Title: Protein levels in seedless oil palm (Elaeis guineensis) mesocarp across three stages of fruit development (1 to 131 of 2634)

Mesocarp from developing fruits of a seedless oil palm was sampled at 95, 125 and 185 days after pollination. Over this window the fruit flesh changes from a green, growing tissue to one that stores large amounts of oil, rich in oleic acid. Pooled fruits from each stage were analysed by label-free proteomics.

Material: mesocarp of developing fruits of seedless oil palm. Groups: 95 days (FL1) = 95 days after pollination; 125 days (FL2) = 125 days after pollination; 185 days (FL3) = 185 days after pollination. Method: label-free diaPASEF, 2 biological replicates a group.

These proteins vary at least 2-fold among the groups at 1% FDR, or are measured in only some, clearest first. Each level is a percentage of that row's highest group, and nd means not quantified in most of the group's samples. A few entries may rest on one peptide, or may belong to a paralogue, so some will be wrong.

ncbi_105032174 (XP_010904844.1 chlorophyll a-b binding protein of LHCII type 1): 95 days (FL1) = 100, 125 days (FL2) = 78, 185 days (FL3) = <1; ncbi_105052510 (XP_010931643.1 stress-related protein): 95 days (FL1) = <1, 125 days (FL2) = 8, 185 days (FL3) = 100; ncbi_105041092 (XP_010916195.1 21 kDa protein): 95 days (FL1) = <1, 125 days (FL2) = 1, 185 days (FL3) = 100; ncbi_105036954 (XP_010910973.2 laccase-6-like, partial): 95 days (FL1) = nd, 125 days (FL2) = <1, 185 days (FL3) = 100; ncbi_105048206 (XP_010925743.1 50S ribosomal protein L12, chloroplastic): 95 days (FL1) = 100, 125 days (FL2) = 30, 185 days (FL3) = 1; ncbi_105045283 (XP_010921816.1 stress-related protein): 95 days (FL1) = 1, 125 days (FL2) = 14, 185 days (FL3) = 100; ncbi_105033267 (XP_010906298.3 subtilisin-like protease SBT1.2, partial): 95 days (FL1) = 100, 125 days (FL2) = 98, 185 days (FL3) = 2; ncbi_105057430 (XP_010938338.1 pathogenesis-related protein 1-like isoform X2): 95 days (FL1) = 2, 125 days (FL2) = 2, 185 days (FL3) = 100; ncbi_105047072 (XP_010924166.1 oxygen-evolving enhancer protein 1, chloroplastic): 95 days (FL1) = 100, 125 days (FL2) = 76, 185 days (FL3) = 2; ncbi_105037726 (XP_010911660.1 cytochrome P450 71A1): 95 days (FL1) = nd, 125 days (FL2) = 2, 185 days (FL3) = 100; ncbi_105044288 (XP_010920410.1 23 kDa jasmonate-induced protein): 95 days (FL1) = 100, 125 days (FL2) = 40, 185 days (FL3) = 2; ncbi_105045348 (XP_010921894.1 glucan endo-1,3-beta-glucosidase): 95 days (FL1) = 3, 125 days (FL2) = 4, 185 days (FL3) = 100; ncbi_105044163 (XP_010920274.1 ATP sulfurylase 2): 95 days (FL1) = nd, 125 days (FL2) = 3, 185 days (FL3) = 100.
ncbi_105037772 (XP_010911698.1 subtilisin-like protease SBT1.7): 95 days (FL1) = 100, 125 days (FL2) = 91, 185 days (FL3) = 3; ncbi_105059288 (XP_010940833.1 granule-bound starch synthase 1, chloroplastic/amyloplastic): 95 days (FL1) = nd, 125 days (FL2) = 3, 185 days (FL3) = 100; ncbi_105036701 (XP_010910747.1 pathogenesis-related protein 1): 95 days (FL1) = 6, 125 days (FL2) = 1, 185 days (FL3) = 100; ncbi_105051990: 95 days (FL1) = 100, 125 days (FL2) = 18, 185 days (FL3) = 3; ncbi_105033131 (XP_010906112.1 thaumatin-like protein 1): 95 days (FL1) = 32, 125 days (FL2) = 100, 185 days (FL3) = 2; ncbi_105050571 (XP_010928956.1 heme-binding-like protein At3g10130, chloroplastic): 95 days (FL1) = 100, 125 days (FL2) = 58, 185 days (FL3) = 3; ncbi_105037941 (XP_010911879.1 subtilisin-like protease SBT3.14): 95 days (FL1) = 4, 125 days (FL2) = 3, 185 days (FL3) = 100; ncbi_105040509 (XP_010915365.1 acid phosphatase 1): 95 days (FL1) = 100, 125 days (FL2) = 20, 185 days (FL3) = 3; ncbi_105035858 (XP_010909866.1 alpha-galactosidase isoform X1): 95 days (FL1) = 2, 125 days (FL2) = 1, 185 days (FL3) = 100; ncbi_105056570 (XP_010937106.1 3-oxoacyl-[acyl-carrier-protein] synthase III, chloroplastic): 95 days (FL1) = 4, 125 days (FL2) = 39, 185 days (FL3) = 100; ncbi_105048620 (XP_010926280.1 annexin D2): 95 days (FL1) = 75, 125 days (FL2) = 100, 185 days (FL3) = 4; ncbi_105044287 (XP_010920409.1 uncharacterized protein LOC105044287): 95 days (FL1) = 100, 125 days (FL2) = 28, 185 days (FL3) = 1; ncbi_105050712 (XP_010929132.1 temperature-induced lipocalin-1): 95 days (FL1) = 100, 125 days (FL2) = 36, 185 days (FL3) = 4.
ncbi_105061550 (XP_010943940.3 BURP domain-containing protein 6): 95 days (FL1) = 100, 125 days (FL2) = 53, 185 days (FL3) = 3; ncbi_105058599 (XP_010939872.1 peroxiredoxin Q, chloroplastic): 95 days (FL1) = 58, 125 days (FL2) = 100, 185 days (FL3) = 2; ncbi_105043756 (XP_019705665.1 monooxygenase 2): 95 days (FL1) = 4, 125 days (FL2) = 8, 185 days (FL3) = 100; ncbi_105041290 (XP_010916495.1 protein PTST, chloroplastic isoform X1): 95 days (FL1) = 4, 125 days (FL2) = 13, 185 days (FL3) = 100; ncbi_105042312 (XP_010917767.1 BURP domain-containing protein 6): 95 days (FL1) = 100, 125 days (FL2) = 46, 185 days (FL3) = 5; ncbi_105037434 (XP_010911401.1 Bowman-Birk type trypsin inhibitor): 95 days (FL1) = 100, 125 days (FL2) = 24, 185 days (FL3) = 4; ncbi_105044187 (XP_010920301.1 peroxygenase): 95 days (FL1) = nd, 125 days (FL2) = 2, 185 days (FL3) = 100; ncbi_105042707 (XP_010918304.1 small heat shock protein, chloroplastic): 95 days (FL1) = 50, 125 days (FL2) = 100, 185 days (FL3) = 5; ncbi_105043039 (XP_029117373.1 uncharacterized protein LOC105043039): 95 days (FL1) = 100, 125 days (FL2) = 67, 185 days (FL3) = 3; ncbi_105037281 (XP_010925147.1 subtilisin-like protease SBT1.7): 95 days (FL1) = 92, 125 days (FL2) = 100, 185 days (FL3) = 5; ncbi_105058405 (XP_010939631.1 annexin D1): 95 days (FL1) = 100, 125 days (FL2) = 24, 185 days (FL3) = 5; ncbi_105040382 (XP_010915174.1 17.1 kDa class II heat shock protein): 95 days (FL1) = 13, 125 days (FL2) = 100, 185 days (FL3) = 4; ncbi_105051762 (XP_010930664.1 glucose-6-phosphate/phosphate translocator 2, chloroplastic): 95 days (FL1) = 3, 125 days (FL2) = 19, 185 days (FL3) = 100.
ncbi_105041223 (XP_010916393.1 endonuclease 4): 95 days (FL1) = 100, 125 days (FL2) = 28, 185 days (FL3) = 4; ncbi_105051744 (XP_010930636.1 psbP domain-containing protein 4, chloroplastic): 95 days (FL1) = 100, 125 days (FL2) = 68, 185 days (FL3) = 3; ncbi_105048549 (XP_010926191.1 uncharacterized protein LOC105048549): 95 days (FL1) = 100, 125 days (FL2) = 41, 185 days (FL3) = 4; ncbi_105041427 (XP_010916702.1 uncharacterized protein LOC105041427): 95 days (FL1) = 31, 125 days (FL2) = 100, 185 days (FL3) = 5; ncbi_105054692 (XP_010934565.1 probable linoleate 9S-lipoxygenase 5): 95 days (FL1) = 100, 125 days (FL2) = 5, 185 days (FL3) = nd; ncbi_105042507 (XP_010918053.2 ubiquinol oxidase 2, mitochondrial): 95 days (FL1) = nd, 125 days (FL2) = 4, 185 days (FL3) = 100; ncbi_105039092 (XP_010913394.1 1-aminocyclopropane-1-carboxylate oxidase 3): 95 days (FL1) = nd, 125 days (FL2) = 3, 185 days (FL3) = 100; ncbi_105060892 (XP_010943052.1 alpha-amylase isozyme 3D isoform X1): 95 days (FL1) = 5, 125 days (FL2) = 61, 185 days (FL3) = 100; ncbi_105036879 (XP_010910904.2 subtilisin-like protease SBT1.7): 95 days (FL1) = 100, 125 days (FL2) = 90, 185 days (FL3) = 5; ncbi_105057551 (XP_029124043.1 universal stress protein PHOS34): 95 days (FL1) = 100, 125 days (FL2) = 40, 185 days (FL3) = 5; ncbi_105059862 (XP_010941636.1 protein PHLOEM PROTEIN 2-LIKE A1): 95 days (FL1) = 100, 125 days (FL2) = 28, 185 days (FL3) = 5; ncbi_105044789 (XP_010921101.1 peroxidase 4): 95 days (FL1) = 6, 125 days (FL2) = 6, 185 days (FL3) = 100; ncbi_105056682 (XP_010937277.1 sucrose synthase 2): 95 days (FL1) = 6, 125 days (FL2) = 92, 185 days (FL3) = 100.
ncbi_105048939 (XP_010926746.1 oleoyl-acyl carrier protein thioesterase, chloroplastic): 95 days (FL1) = 6, 125 days (FL2) = 43, 185 days (FL3) = 100; ncbi_105043164 (XP_010918908.1 persulfide dioxygenase ETHE1 homolog, mitochondrial): 95 days (FL1) = 5, 125 days (FL2) = 17, 185 days (FL3) = 100; ncbi_105059056 (XP_010940509.1 serine carboxypeptidase-like 51 isoform X1): 95 days (FL1) = nd, 125 days (FL2) = 5, 185 days (FL3) = 100; ncbi_105057625 (XP_010938585.1 annexin D3): 95 days (FL1) = 100, 125 days (FL2) = 34, 185 days (FL3) = 6; ncbi_105047772 (XP_010925147.1 subtilisin-like protease SBT1.7): 95 days (FL1) = 100, 125 days (FL2) = 90, 185 days (FL3) = 4; ncbi_105036311 (XP_010910380.1 stress-related protein): 95 days (FL1) = 7, 125 days (FL2) = 31, 185 days (FL3) = 100; ncbi_105043923 (XP_010919953.1 subtilisin-like protease SBT1.7): 95 days (FL1) = 100, 125 days (FL2) = 93, 185 days (FL3) = 7; ncbi_105055118 (XP_010935142.3 LOW QUALITY PROTEIN: basic blue protein): 95 days (FL1) = 100, 125 days (FL2) = 67, 185 days (FL3) = 6; ncbi_105046284 (XP_019706257.1 LOW QUALITY PROTEIN: alpha-glucan phosphorylase, H isozyme): 95 days (FL1) = 6, 125 days (FL2) = 33, 185 days (FL3) = 100; ncbi_105045220 (XP_010921717.1 superoxide dismutase): 95 days (FL1) = 100, 125 days (FL2) = 70, 185 days (FL3) = 6; ncbi_105057434 (XP_010938341.1 pathogenesis-related protein 1): 95 days (FL1) = 4, 125 days (FL2) = 1, 185 days (FL3) = 100; ncbi_105058215 (XP_010939376.1 RHOMBOID-like protein 10, chloroplastic isoform X1): 95 days (FL1) = nd, 125 days (FL2) = 6, 185 days (FL3) = 100; ncbi_105033023 (XP_010905956.1 ATP synthase subunit delta, chloroplastic): 95 days (FL1) = 100, 125 days (FL2) = 45, 185 days (FL3) = 4.
ncbi_105042875 (XP_010918528.1 salutaridine reductase isoform X1): 95 days (FL1) = 100, 125 days (FL2) = 55, 185 days (FL3) = 5; ncbi_105047941 (XP_010925395.1 17.3 kDa class II heat shock protein): 95 days (FL1) = 100, 125 days (FL2) = 86, 185 days (FL3) = 7; ncbi_105035941 (XP_010909959.1 thylakoid lumenal 16.5 kDa protein, chloroplastic isoform X1): 95 days (FL1) = 100, 125 days (FL2) = 62, 185 days (FL3) = 7; ncbi_105059301 (XP_010940856.1 uncharacterized protein LOC105059301): 95 days (FL1) = 100, 125 days (FL2) = 73, 185 days (FL3) = 6; ncbi_105047533 (XP_029121103.1 plastidial pyruvate kinase 2 isoform X1): 95 days (FL1) = 7, 125 days (FL2) = 50, 185 days (FL3) = 100; ncbi_105046234 (XP_029120746.1 high mobility group B protein 1): 95 days (FL1) = 100, 125 days (FL2) = 56, 185 days (FL3) = 7; ncbi_105048931 (XP_010926734.1 LOW QUALITY PROTEIN: stearoyl-[acyl-carrier-protein] 9-desaturase, chloroplastic): 95 days (FL1) = 7, 125 days (FL2) = 83, 185 days (FL3) = 100; ncbi_105041245 (XP_010916426.1 plastidic glucose transporter 4 isoform X1): 95 days (FL1) = 13, 125 days (FL2) = 7, 185 days (FL3) = 100; ncbi_105050031 (XP_010928184.2 aspartyl protease family protein At5g10770): 95 days (FL1) = 6, 125 days (FL2) = 12, 185 days (FL3) = 100; ncbi_105055699 (XP_010935934.1 uncharacterized protein LOC105055699): 95 days (FL1) = 99, 125 days (FL2) = 100, 185 days (FL3) = 2; ncbi_105049872 (XP_029122573.1 cytochrome b6-f complex iron-sulfur subunit, chloroplastic): 95 days (FL1) = 100, 125 days (FL2) = 68, 185 days (FL3) = 8; ncbi_105044913 (XP_010921302.1 expansin-A10): 95 days (FL1) = nd, 125 days (FL2) = 7, 185 days (FL3) = 100; ncbi_105044967 (XP_010921390.1 LOW QUALITY PROTEIN: ABC transporter I family member 20): 95 days (FL1) = 100, 125 days (FL2) = 15, 185 days (FL3) = 7.
ncbi_105053420 (XP_010932855.1 chitinase 2): 95 days (FL1) = 8, 125 days (FL2) = 52, 185 days (FL3) = 100; ncbi_105040966 (XP_010916034.1 trans-resveratrol di-O-methyltransferase): 95 days (FL1) = 8, 125 days (FL2) = 40, 185 days (FL3) = 100; ncbi_105057401 (XP_010938304.1 acetate/butyrate--CoA ligase AAE7, peroxisomal): 95 days (FL1) = 8, 125 days (FL2) = 25, 185 days (FL3) = 100; ncbi_105040940 (XP_029119167.1 nicotianamine aminotransferase A isoform X1): 95 days (FL1) = nd, 125 days (FL2) = 5, 185 days (FL3) = 100; ncbi_105041751 (XP_010917068.2 expansin-A10-like isoform X1): 95 days (FL1) = 19, 125 days (FL2) = 8, 185 days (FL3) = 100; ncbi_105042928 (XP_010918598.1 phosphoglucan phosphatase DSP4, amyloplastic isoform X1): 95 days (FL1) = 7, 125 days (FL2) = 25, 185 days (FL3) = 100; ncbi_105044395 (XP_010920576.1 expansin-A4): 95 days (FL1) = nd, 125 days (FL2) = 6, 185 days (FL3) = 100; ncbi_105056650 (XP_010937221.1 15-cis-phytoene desaturase, chloroplastic/chromoplastic isoform X1): 95 days (FL1) = nd, 125 days (FL2) = 8, 185 days (FL3) = 100; ncbi_105033486 (XP_010906619.1 uncharacterized protein LOC105033486 isoform X1): 95 days (FL1) = 8, 125 days (FL2) = 100, 185 days (FL3) = 65; ncbi_105060437 (XP_010942432.1 UPF0603 protein Os05g0401100, chloroplastic): 95 days (FL1) = 100, 125 days (FL2) = 50, 185 days (FL3) = 8; ncbi_105038599 (XP_029118427.1 2-alkenal reductase (NADP(+)-dependent)): 95 days (FL1) = 100, 125 days (FL2) = 32, 185 days (FL3) = 9; ncbi_105045849 (XP_010922574.1 asparagine synthetase [glutamine-hydrolyzing]): 95 days (FL1) = 6, 125 days (FL2) = 57, 185 days (FL3) = 100; ncbi_105033080 (XP_010906036.1 histone H1): 95 days (FL1) = 100, 125 days (FL2) = 41, 185 days (FL3) = 7.
ncbi_105060163 (XP_010942074.1 phospholipase D alpha 1): 95 days (FL1) = nd, 125 days (FL2) = 7, 185 days (FL3) = 100; ncbi_105034681 (XP_010908221.1 peroxidase 1): 95 days (FL1) = 100, 125 days (FL2) = 38, 185 days (FL3) = 8; ncbi_105058319 (XP_010939499.1 uncharacterized protein LOC105058319): 95 days (FL1) = 8, 125 days (FL2) = 29, 185 days (FL3) = 100; ncbi_105061111 (XP_010943371.1 subtilisin-like protease SBT1.2): 95 days (FL1) = 100, 125 days (FL2) = 63, 185 days (FL3) = 8; ncbi_105050891 (NP_001290488.1 biotin carboxylase 2, chloroplastic): 95 days (FL1) = 9, 125 days (FL2) = 64, 185 days (FL3) = 100; ncbi_105056900 (XP_010937568.1 thylakoid lumenal 15 kDa protein 1, chloroplastic isoform X1): 95 days (FL1) = 100, 125 days (FL2) = 47, 185 days (FL3) = 9; ncbi_105045057 (XP_010921519.1 uncharacterized protein LOC105045057): 95 days (FL1) = 100, 125 days (FL2) = 76, 185 days (FL3) = 6; ncbi_105052443 (XP_010931548.1 cysteine proteinase inhibitor 12): 95 days (FL1) = 22, 125 days (FL2) = 9, 185 days (FL3) = 100; ncbi_105046475 (XP_010923370.1 threonine dehydratase 1 biosynthetic, chloroplastic-like): 95 days (FL1) = 8, 125 days (FL2) = 45, 185 days (FL3) = 100; ncbi_105059024 (XP_019711050.1 acetyl-coenzyme A carboxylase carboxyl transferase subunit alpha, chloroplastic): 95 days (FL1) = 8, 125 days (FL2) = 29, 185 days (FL3) = 100; ncbi_105056781 (XP_019709924.1 small heat shock protein, chloroplastic isoform X1): 95 days (FL1) = 61, 125 days (FL2) = 100, 185 days (FL3) = 7; ncbi_105058794 (XP_019710715.1 alpha-glucan water dikinase, chloroplastic isoform X1): 95 days (FL1) = 8, 125 days (FL2) = 17, 185 days (FL3) = 100; ncbi_105049670 (XP_010927705.1 stearoyl-[acyl-carrier-protein] 9-desaturase, chloroplastic-like): 95 days (FL1) = 7, 125 days (FL2) = 100, 185 days (FL3) = 89.
ncbi_105050202 (XP_010928434.1 enoyl-[acyl-carrier-protein] reductase): 95 days (FL1) = 9, 125 days (FL2) = 35, 185 days (FL3) = 100; ncbi_105060488 (XP_010942522.1 glucose-1-phosphate adenylyltransferase small subunit, chloroplastic/amyloplastic): 95 days (FL1) = 12, 125 days (FL2) = 6, 185 days (FL3) = 100; ncbi_105033755 (XP_010906967.1 subtilisin-like protease SBT1.2): 95 days (FL1) = 100, 125 days (FL2) = 63, 185 days (FL3) = 9; ncbi_105052292 (XP_010931363.1 cysteine-rich receptor-like protein kinase 15): 95 days (FL1) = 100, 125 days (FL2) = 26, 185 days (FL3) = 8; ncbi_105032101 (XP_010904753.1 acyl carrier protein 2, chloroplastic): 95 days (FL1) = 6, 125 days (FL2) = 100, 185 days (FL3) = 62; ncbi_105039328 (XP_010913749.1 allene oxide synthase 2): 95 days (FL1) = 100, 125 days (FL2) = 29, 185 days (FL3) = 10; ncbi_105045349 (XP_010921895.1 glucan endo-1,3-beta-glucosidase): 95 days (FL1) = 9, 125 days (FL2) = 27, 185 days (FL3) = 100; ncbi_105047004 (XP_010924068.1 photosystem II repair protein PSB27-H1, chloroplastic): 95 days (FL1) = 64, 125 days (FL2) = 100, 185 days (FL3) = 9; ncbi_105039639 (XP_010914155.1 ribulose bisphosphate carboxylase small chain clone 512): 95 days (FL1) = 8, 125 days (FL2) = 10, 185 days (FL3) = 100; ncbi_105040673 (XP_019704574.1 protein trichome birefringence-like 42 isoform X1): 95 days (FL1) = 100, 125 days (FL2) = 44, 185 days (FL3) = 10; ncbi_105048962 (XP_010926766.1 polyphenol oxidase, chloroplastic): 95 days (FL1) = 9, 125 days (FL2) = 9, 185 days (FL3) = 100; ncbi_105045973 (XP_010922734.1 non-specific lipid-transfer protein 1): 95 days (FL1) = 100, 125 days (FL2) = 8, 185 days (FL3) = nd; ncbi_105056625 (XP_010937186.1 uncharacterized protein LOC105056625): 95 days (FL1) = 100, 125 days (FL2) = 53, 185 days (FL3) = 8.
ncbi_105054948 (XP_010934915.1 zeta-carotene desaturase, chloroplastic/chromoplastic isoform X1): 95 days (FL1) = 5, 125 days (FL2) = 14, 185 days (FL3) = 100; ncbi_105059117 (XP_029124503.1 ABC transporter F family member 1): 95 days (FL1) = 8, 125 days (FL2) = 21, 185 days (FL3) = 100; ncbi_12079388 (YP_006073099.1 photosystem II protein D2): 95 days (FL1) = 100, 125 days (FL2) = 63, 185 days (FL3) = 9; ncbi_105049530 (XP_029121758.1 UPF0481 protein At3g47200 isoform X1): 95 days (FL1) = 10, 125 days (FL2) = 74, 185 days (FL3) = 100; ncbi_105048763 (XP_010926512.1 uncharacterized protein LOC105048763 isoform X1): 95 days (FL1) = 100, 125 days (FL2) = 44, 185 days (FL3) = 6; ncbi_105037015 (XP_010911022.1 histone H1): 95 days (FL1) = 100, 125 days (FL2) = 34, 185 days (FL3) = 9; ncbi_105042860 (XP_010918506.1 probable galacturonosyltransferase-like 3): 95 days (FL1) = 45, 125 days (FL2) = 100, 185 days (FL3) = 6; ncbi_105051169 (XP_010929781.1 norbelladine 4'-O-methyltransferase): 95 days (FL1) = 22, 125 days (FL2) = 7, 185 days (FL3) = 100; ncbi_105045266 (XP_010921787.1 probable esterase PIR7A): 95 days (FL1) = 12, 125 days (FL2) = 9, 185 days (FL3) = 100; ncbi_105045989 (XP_010922755.1 protein FATTY ACID EXPORT 3, chloroplastic): 95 days (FL1) = 10, 125 days (FL2) = 23, 185 days (FL3) = 100; ncbi_105033990 (XP_010907304.1 peroxisomal (S)-2-hydroxy-acid oxidase): 95 days (FL1) = 13, 125 days (FL2) = 11, 185 days (FL3) = 100; ncbi_105044895 (XP_010921279.1 uncharacterized protein At5g39570): 95 days (FL1) = 100, 125 days (FL2) = 24, 185 days (FL3) = 3; ncbi_105053698 (XP_010933258.1 aspartic proteinase-like protein 2): 95 days (FL1) = 8, 125 days (FL2) = 9, 185 days (FL3) = 100.
ncbi_105049339 (XP_010927263.2 7-deoxyloganetin glucosyltransferase): 95 days (FL1) = nd, 125 days (FL2) = 100, 185 days (FL3) = 5.

Photosynthetic proteins are highest at 95 days and fall to almost nothing by 185 days. Examples are a light-harvesting chlorophyll a-b binding protein and oxygen-evolving enhancer protein 1. Pathogenesis-related protein 1 forms, laccase, cytochrome P450 71A1 and granule-bound starch synthase peak at 185 days, and the fatty acid synthesis enzyme 3-oxoacyl-ACP synthase III rises steadily.